## Interferon-gamma time course in control-siRNA-transfected human NCI-H1944 lung adenocarcinoma cells [1-192 of 578]

NCI-H1944 lung adenocarcinoma cells were transfected with a non-targeting control siRNA. Forty-eight hours later they were exposed to 10 ng/ml interferon-gamma for 30 minutes, 24, 48 or 72 hours, or left unstimulated, and whole-cell proteomes were compared. IFN-γ signals through JAK1/JAK2 and STAT1 to induce IRF1 and a program of antiviral, antigen-presentation and tryptophan-catabolism genes.

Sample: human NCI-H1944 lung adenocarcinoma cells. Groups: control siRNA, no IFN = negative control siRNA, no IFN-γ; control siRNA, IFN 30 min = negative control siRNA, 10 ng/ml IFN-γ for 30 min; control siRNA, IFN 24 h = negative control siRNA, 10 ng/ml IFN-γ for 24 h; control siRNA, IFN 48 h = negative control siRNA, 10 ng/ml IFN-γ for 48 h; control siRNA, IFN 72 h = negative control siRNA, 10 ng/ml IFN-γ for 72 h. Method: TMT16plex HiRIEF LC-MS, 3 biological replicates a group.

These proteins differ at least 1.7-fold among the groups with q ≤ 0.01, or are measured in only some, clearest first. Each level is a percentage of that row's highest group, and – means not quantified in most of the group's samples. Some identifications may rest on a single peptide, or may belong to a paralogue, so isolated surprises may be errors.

Symbol	Accession	Protein name	control siRNA, no IFN	control siRNA, IFN 30 min	control siRNA, IFN 24 h	control siRNA, IFN 48 h	control siRNA, IFN 72 h
NEXN	Q0ZGT2	Nexilin	19	16	100	94	79
MTTP	P55157	Microsomal triglyceride transfer protein large subunit	24	20	83	100	86
GBP7	Q8N8V2	Guanylate-binding protein 7	14	17	100	54	44
CD74	P04233	HLA class II histocompatibility antigen gamma chain	23	18	81	100	72
GBP5	Q96PP8	Guanylate-binding protein 5	18	13	90	100	83
WARS1	P23381	Tryptophan--tRNA ligase, cytoplasmic	23	22	60	88	100
HLA-E	P13747	HLA class I histocompatibility antigen, alpha chain E	24	23	92	100	84
IDO1	P14902	Indoleamine 2,3-dioxygenase 1	24	18	94	100	78
GBP4	Q96PP9	Guanylate-binding protein 4	21	19	100	57	40
GBP1	P32455	Guanylate-binding protein 1	25	23	94	100	95
ODC1	P11926	Ornithine decarboxylase	98	100	26	22	24
TAP1	Q03518	Antigen peptide transporter 1	23	24	92	100	94
MX2	P20592	Interferon-induced GTP-binding protein Mx2	21	24	54	81	100
UBE2L6	O14933	Ubiquitin/ISG15-conjugating enzyme E2 L6	25	29	100	95	77
TNFRSF10D	Q9UBN6	Tumor necrosis factor receptor superfamily member 10D	40	39	24	41	100
SCEL	O95171	Sciellin	95	100	47	31	25
HLA-F	P30511	HLA class I histocompatibility antigen, alpha chain F	26	25	64	87	100
GBP2	P32456	Guanylate-binding protein 2	30	28	91	100	87
HLA-A	P04439	HLA class I histocompatibility antigen, A alpha chain	29	26	47	72	100
HLA-B	P01889	HLA class I histocompatibility antigen, B alpha chain	31	27	53	74	100
UBE2C	O00762	Ubiquitin-conjugating enzyme E2 C	100	99	57	36	27
BCL2L14	Q9BZR8	Apoptosis facilitator Bcl-2-like protein 14	26	26	100	95	73
UBD	O15205	Ubiquitin D	27	25	100	49	50
IRF1	P10914	Interferon regulatory factor 1	20	20	100	48	44
SLC2A3	P11169	Solute carrier family 2, facilitated glucose transporter member 3	31	25	51	84	100
HLA-G	P17693	HLA class I histocompatibility antigen, alpha chain G	24	21	55	73	100
CTSS	P25774	Cathepsin S	32	28	91	100	94
ATF4	P18848	Cyclic AMP-dependent transcription factor ATF-4	19	18	65	100	80
HAPLN3	Q96S86	Hyaluronan and proteoglycan link protein 3	21	20	100	52	26
KCNJ2	P63252	Inward rectifier potassium channel 2	16	19	32	53	100
SAMHD1	Q9Y3Z3	Deoxynucleoside triphosphate triphosphohydrolase SAMHD1	35	36	75	89	100
UNC5B	Q8IZJ1	Netrin receptor UNC5B	28	29	31	100	99
CXCL10	P02778	C-X-C motif chemokine 10	23	20	100	47	40
SLC6A15	Q9H2J7	Sodium-dependent neutral amino acid transporter B(0)AT2	33	31	37	75	100
OLFM1	Q99784	Noelin	58	57	34	48	100
FAM111B	Q6SJ93	Serine protease FAM111B	93	100	87	46	35
CDC20	Q12834	Cell division cycle protein 20 homolog	96	100	61	42	32
TRAFD1	O14545	TRAF-type zinc finger domain-containing protein 1	31	30	100	63	43
TXNIP	Q9H3M7	Thioredoxin-interacting protein	32	30	34	100	84
TCEAL9	Q9UHQ7	Transcription elongation factor A protein-like 9	38	44	25	64	100
PSMB10	P40306	Proteasome subunit beta type-10	30	29	83	100	97
GJB1	P08034	Gap junction beta-1 protein	100	88	47	32	29
CMPK2	Q5EBM0	UMP-CMP kinase 2, mitochondrial	30	30	82	100	94
UBE2T	Q9NPD8	Ubiquitin-conjugating enzyme E2 T	90	100	75	35	34
OAT	P04181	Ornithine aminotransferase, mitochondrial	100	98	63	40	32
TRIM40	Q6P9F5	E3 ubiquitin ligase TRIM40	35	32	100	71	45
TRIM22	Q8IYM9	E3 ubiquitin-protein ligase TRIM22	35	34	99	100	94
BTN3A3	O00478	Butyrophilin subfamily 3 member A3	31	33	58	80	100
APOL3	O95236	Apolipoprotein L3	36	33	100	86	70
VWA1	Q6PCB0	von Willebrand factor A domain-containing protein 1	100	97	37	26	50
BTN3A2	P78410	Butyrophilin subfamily 3 member A2	33	32	54	67	100
RRM1	P23921	Ribonucleoside-diphosphate reductase large subunit	99	100	84	48	38
LRG1	P02750	Leucine-rich alpha-2-glycoprotein	100	95	34	26	30
RND3	P61587	Rho-related GTP-binding protein RhoE	31	34	34	100	67
CD274	Q9NZQ7	Programmed cell death 1 ligand 1	39	35	88	100	96
LBP	P18428	Lipopolysaccharide-binding protein	100	100	44	27	27
UGT3A1	Q6NUS8	UDP-glucuronosyltransferase 3A1	100	88	78	44	30
FADS2	O95864	Acyl-CoA 6-desaturase	90	100	65	32	43
ANLN	Q9NQW6	Anillin	97	100	91	56	39
LGALS16	A8MUM7	Galectin-16	37	39	80	100	94
TAP2	Q03519	Antigen peptide transporter 2	32	34	72	100	95
FBXO5	Q9UKT4	F-box only protein 5	91	100	60	37	25
ATF3	P18847	Cyclic AMP-dependent transcription factor ATF-3	35	30	69	100	81
TNS2	Q63HR2	Tensin-2	97	100	59	37	49
LAP3	P28838	Cytosol aminopeptidase	43	43	87	99	100
VCAM1	P19320	Vascular cell adhesion protein 1	39	40	100	85	77
SKP2	Q13309	S-phase kinase-associated protein 2	97	100	72	40	41
H1-0	P07305	Histone H1.0	39	39	44	80	100
FGFR1	P11362	Fibroblast growth factor receptor 1	100	92	46	34	44
ISG20	Q96AZ6	Interferon-stimulated gene 20 kDa protein	40	42	100	80	49
FPGS	Q05932	Folylpolyglutamate synthase, mitochondrial	93	100	75	53	39
CD38	P28907	ADP-ribosyl cyclase/cyclic ADP-ribose hydrolase 1	38	36	94	100	72
TK1	P04183	Thymidine kinase, cytosolic	90	100	83	59	41
NIBAN1	Q9BZQ8	Protein Niban 1	45	44	41	76	100
MANSC1	Q9H8J5	MANSC domain-containing protein 1	59	58	37	54	100
STX11	O75558	Syntaxin-11	43	41	66	85	100
SLC38A1	Q9H2H9	Sodium-coupled neutral amino acid symporter 1	43	41	43	85	100
FGFBP1	Q14512	Fibroblast growth factor-binding protein 1	93	100	38	36	39
RNF213	Q63HN8	E3 ubiquitin-protein ligase RNF213	44	44	100	94	82
APOL2	Q9BQE5	Apolipoprotein L2	42	38	91	100	82
CCL5	P13501	C-C motif chemokine 5	92	100	64	42	36
GDPD1	Q8N9F7	Lysophospholipase D GDPD1	44	43	42	64	100
SESN2	P58004	Sestrin-2	36	39	44	100	82
LGALS9	O00182	Galectin-9	39	34	100	64	45
XAF1	Q6GPH4	XIAP-associated factor 1	36	37	100	67	54
CLIC2	O15247	Chloride intracellular channel protein 2	37	41	94	96	100
MBD3L1	Q8WWY6	Methyl-CpG-binding domain protein 3-like 1	29	32	24	62	100
C15orf48	C15orf48	chromosome 15 open reading frame 48	38	38	54	76	100
SERPING1	P05155	Plasma protease C1 inhibitor	43	35	100	91	86
APOL6	Q9BWW8	Apolipoprotein L6	42	41	82	89	100
P2RX4	Q99571	P2X purinoceptor 4	45	34	40	77	100
GTPBP2	Q9BX10	GTP-binding protein 2	42	44	48	92	100
CHEK1	O14757	Serine/threonine-protein kinase Chk1	92	100	76	51	41
AURKA	O14965	Aurora kinase A	91	100	74	59	41
DPYD	Q12882	Dihydropyrimidine dehydrogenase [NADP(+)]	48	42	84	100	70
NEIL3	Q8TAT5	Endonuclease 8-like 3	95	100	70	53	31
BATF2	Q8N1L9	Basic leucine zipper transcriptional factor ATF-like 2	40	43	100	90	89
SLFN5	Q08AF3	Schlafen family member 5	45	43	60	100	97
PDK4	Q16654	[Pyruvate dehydrogenase (acetyl-transferring)] kinase isozyme 4, mitochondrial	44	42	64	68	100
GBP3	Q9H0R5	Guanylate-binding protein 3	40	35	100	59	48
HLA-C	P10321	HLA class I histocompatibility antigen, C alpha chain	41	43	66	92	100
PDZK1IP1	Q13113	PDZK1-interacting protein 1	93	100	68	32	39
CDCA3	Q99618	Cell division cycle-associated protein 3	97	100	80	55	40
NOL4L	Q96MY1	Nucleolar protein 4-like	93	100	77	50	41
ZWINT	O95229	Outer kinetochore KNL1 complex subunit ZWINT	95	100	78	50	40
NLRC5	Q86WI3	Protein NLRC5	43	43	100	92	83
SHANK1	Q9Y566	SH3 and multiple ankyrin repeat domains protein 1	38	42	50	79	100
STAT2	P52630	Signal transducer and activator of transcription 2	44	47	100	92	86
SDCBP2	Q9H190	Syntenin-2	86	100	57	45	35
PIGR	P01833	Polymeric immunoglobulin receptor	43	45	88	100	99
NEBL	O76041	Nebulette	38	38	58	89	100
PRELID1	Q9Y255	PRELI domain-containing protein 1, mitochondrial	89	100	37	38	50
SAMD9L	Q8IVG5	Sterile alpha motif domain-containing protein 9-like	50	48	96	98	100
OAS2	P29728	2'-5'-oligoadenylate synthase 2	45	49	99	100	95
RIOK3	O14730	Serine/threonine-protein kinase RIO3	47	45	52	93	100
LZTS1	Q9Y250	Leucine zipper putative tumor suppressor 1	46	43	100	69	65
DLGAP5	Q15398	Disks large-associated protein 5	95	100	83	63	46
DEPDC1B	Q8WUY9	DEP domain-containing protein 1B	89	100	58	55	35
LAMP3	Q9UQV4	Lysosome-associated membrane glycoprotein 3	46	41	86	94	100
GIMAP2	Q9UG22	GTPase IMAP family member 2	40	42	100	88	82
TLR3	O15455	Toll-like receptor 3	46	44	87	85	100
WDR25	Q64LD2	WD repeat-containing protein 25	50	46	100	80	70
GSDMB	Q8TAX9	Gasdermin-B	38	43	84	100	86
SNAP25	P60880	Synaptosomal-associated protein 25	50	46	55	64	100
TCF3	P15923	Transcription factor E2-alpha	80	100	71	34	48
CCNB1	P14635	G2/mitotic-specific cyclin-B1	95	100	70	67	42
MKI67	P46013	Proliferation marker protein Ki-67	91	97	100	71	47
EPS8L1	Q8TE68	Epidermal growth factor receptor kinase substrate 8-like protein 1	93	100	84	61	47
ICAM1	P05362	Intercellular adhesion molecule 1	46	45	89	92	100
CASP1	P29466	Caspase-1	47	48	100	99	98
HMOX1	P09601	Heme oxygenase 1	99	100	66	48	52
SPAG5	Q96R06	Sperm-associated antigen 5	98	100	93	65	48
WDR45	Q9Y484	WD repeat domain phosphoinositide-interacting protein 4	42	51	53	74	100
PML	P29590	Protein PML	48	50	100	100	98
CENPF	P49454	Centromere protein F	95	100	76	67	47
SLC1A4	P43007	Neutral amino acid transporter A	54	53	40	80	100
FOXO3	O43524	Forkhead box protein O3	55	48	44	96	100
ORM1	P02763	Alpha-1-acid glycoprotein 1	56	57	44	93	100
KIF20B	Q96Q89	Kinesin-like protein KIF20B	97	100	84	67	48
PSAT1	Q9Y617	Phosphoserine aminotransferase	54	53	48	73	100
BAMBI	Q13145	BMP and activin membrane-bound inhibitor homolog	44	44	47	54	100
DERL1	Q9BUN8	Derlin-1	45	40	44	96	100
IFNAR1	P17181	Interferon alpha/beta receptor 1	73	69	38	48	100
PDZK1	Q5T2W1	Na(+)/H(+) exchange regulatory cofactor NHE-RF3	100	97	71	64	46
PSMB8	P28062	Proteasome subunit beta type-8	50	53	87	100	100
LRRK2	Q5S007	Leucine-rich repeat serine/threonine-protein kinase 2	47	46	100	92	69
CHAF1A	Q13111	Chromatin assembly factor 1 subunit A	93	100	100	62	49
CEMIP	Q8WUJ3	Cell migration-inducing and hyaluronan-binding protein	50	47	48	100	90
SPDL1	Q96EA4	Protein Spindly	93	100	81	63	49
AKIRIN2	Q53H80	Akirin-2	92	100	62	59	41
C4orf46	Q504U0	Renal cancer differentiation gene 1 protein	96	100	64	41	44
TNFRSF10B	O14763	Tumor necrosis factor receptor superfamily member 10B	47	46	48	74	100
CLRN3	Q8NCR9	Clarin-3	100	94	56	49	39
TYMS	P04818	Thymidylate synthase	86	100	79	43	45
PTP4A1	Q93096	Protein tyrosine phosphatase type IVA 1	43	45	54	100	78
IL4R	P24394	Interleukin-4 receptor subunit alpha	53	47	45	40	100
KIF20A	O95235	Kinesin-like protein KIF20A	97	100	72	62	49
USP1	O94782	Ubiquitin carboxyl-terminal hydrolase 1	97	100	65	49	51
IFI16	Q16666	Gamma-interferon-inducible protein 16	48	50	85	100	100
GMNN	O75496	Geminin	90	100	82	48	44
ARHGAP11A	Q6P4F7	Rho GTPase-activating protein 11A	99	100	68	52	44
EPSTI1	Q96J88	Epithelial-stromal interaction protein 1	39	48	99	100	82
IRS2	Q9Y4H2	Insulin receptor substrate 2	53	48	47	69	100
TCP11L2	Q8N4U5	T-complex protein 11-like protein 2	61	53	45	75	100
NBR1	Q14596	Next to BRCA1 gene 1 protein	48	49	48	69	100
PSTPIP2	Q9H939	Proline-serine-threonine phosphatase-interacting protein 2	39	40	64	89	100
CBLB	Q13191	E3 ubiquitin-protein ligase CBL-B	52	49	60	77	100
CLSPN	Q9HAW4	Claspin	91	100	87	53	49
SLC38A2	Q96QD8	Sodium-coupled neutral amino acid symporter 2	48	40	52	70	100
CHST15	Q7LFX5	Carbohydrate sulfotransferase 15	100	97	66	45	60
CHRD	Q9H2X0	Chordin	35	35	100	63	36
CALCOCO2	Q13137	Calcium-binding and coiled-coil domain-containing protein 2	53	49	63	85	100
RRM2	P31350	Ribonucleoside-diphosphate reductase subunit M2	89	100	80	56	51
TMEM164	Q5U3C3	Transmembrane protein 164	95	100	87	75	47
CDK1	P06493	Cyclin-dependent kinase 1	92	100	96	69	51
HMGCS1	Q01581	Hydroxymethylglutaryl-CoA synthase, cytoplasmic	94	100	87	54	52
KLK12	Q9UKR0	Kallikrein-12	33	34	58	100	87
F3	P13726	Tissue factor	100	97	100	59	50
PSMB9	P28065	Proteasome subunit beta type-9	46	46	90	98	100
TAPBPL	Q9BX59	Tapasin-related protein	53	49	89	100	80
PYCR2	Q96C36	Pyrroline-5-carboxylate reductase 2	94	100	82	64	51
MAGED1	Q9Y5V3	Melanoma-associated antigen D1	99	100	56	47	51
HMMR	O75330	Hyaluronan mediated motility receptor	94	100	84	76	50
WDR76	Q9H967	WD repeat-containing protein 76	100	97	89	61	38
IFIH1	Q9BYX4	Interferon-induced helicase C domain-containing protein 1	51	54	100	81	66
IFI44L	Q53G44	Interferon-induced protein 44-like	45	50	78	89	100
SLC39A14	Q15043	Metal cation symporter ZIP14	51	51	48	71	100
BTN3A1	O00481	Butyrophilin subfamily 3 member A1	47	44	59	73	100
SP110	Q9HB58	Sp110 nuclear body protein	49	55	100	95	86
DDR1	Q08345	Epithelial discoidin domain-containing receptor 1	100	96	67	47	56
SMTN	P53814	Smoothelin	100	97	57	54	51
CDK4	P11802	Cyclin-dependent kinase 4	88	100	67	47	54

Classic IFN-γ targets are low in unstimulated and 30-minute cells and rise from 24 hours onwards: guanylate-binding proteins, IRF1, IDO1, WARS1, TAP1, CD74 and HLA class I chains. Early targets such as IRF1, GBP4, GBP7 and UBD peak at 24 hours and then decline, whereas HLA-A, HLA-B and MX2 keep rising to 72 hours. ODC1 and the mitotic enzyme UBE2C fall over the course; later time points also spent longer in culture, so part of this drop in proliferation markers may reflect cell density as well as IFN-γ.